Serum acylcarnitines in male race-walking athletes at rest, after a race walk and in recovery

This study followed male student race walkers, sampling serum fasting before exercise, immediately after the race walk, 3 h into recovery, and fasting the following morning. Acylcarnitines are fatty acids attached to carnitine so they can enter mitochondria for beta-oxidation. Incompletely oxidised intermediates spill into blood when fat oxidation is high. Acylcarnitines were measured by targeted LC-MS/MS.

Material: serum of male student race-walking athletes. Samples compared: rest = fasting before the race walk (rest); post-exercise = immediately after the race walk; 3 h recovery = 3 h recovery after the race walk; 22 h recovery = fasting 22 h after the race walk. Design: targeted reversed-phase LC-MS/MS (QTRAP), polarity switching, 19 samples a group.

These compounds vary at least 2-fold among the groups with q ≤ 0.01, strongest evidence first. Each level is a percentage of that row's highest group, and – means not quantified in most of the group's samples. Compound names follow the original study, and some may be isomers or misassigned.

* CAR 16:2 | rest = 31, post-exercise = 100, 3 h recovery = 29, 22 h recovery = 38
* CAR 14:0 | rest = 51, post-exercise = 100, 3 h recovery = 50, 22 h recovery = 46
* CAR 14:1;O | rest = 37, post-exercise = 100, 3 h recovery = 37, 22 h recovery = 33
* CAR 18:1;O | rest = 29, post-exercise = 100, 3 h recovery = 38, 22 h recovery = 43
* CAR 14:1 | rest = 41, post-exercise = 100, 3 h recovery = 35, 22 h recovery = 42
* CAR 16:1 | rest = 41, post-exercise = 100, 3 h recovery = 40, 22 h recovery = 42
* CAR 2:0 | rest = 34, post-exercise = 100, 3 h recovery = 41, 22 h recovery = 38
* CAR 18:3 | rest = 45, post-exercise = 100, 3 h recovery = 41, 22 h recovery = 53
* CAR 15:0 | rest = 36, post-exercise = 100, 3 h recovery = 49, 22 h recovery = 35
* CAR 12:0 | rest = 38, post-exercise = 100, 3 h recovery = 45, 22 h recovery = 41
* CAR 16:1;O | rest = 40, post-exercise = 100, 3 h recovery = 47, 22 h recovery = 43
* CAR 16:0;O | rest = 37, post-exercise = 100, 3 h recovery = 58, 22 h recovery = 58
* CAR 12:1 | rest = 43, post-exercise = 100, 3 h recovery = 44, 22 h recovery = 50
* CAR 14:2 | rest = 40, post-exercise = 100, 3 h recovery = 46, 22 h recovery = 49
* CAR 16:2;O | rest = 44, post-exercise = 100, 3 h recovery = 45, 22 h recovery = 57
* CAR 14:0;O | rest = 41, post-exercise = 100, 3 h recovery = 53, 22 h recovery = 62
* CAR 14:2;O | rest = 41, post-exercise = 100, 3 h recovery = 47, 22 h recovery = 59

All varying acylcarnitines peak immediately after exercise. These include acetylcarnitine and medium- to long-chain and hydroxylated species (C12 to C18), reflecting a surge in mitochondrial fatty acid oxidation. Levels fall back toward baseline by 3 h of recovery, though several hydroxylated species remain somewhat elevated.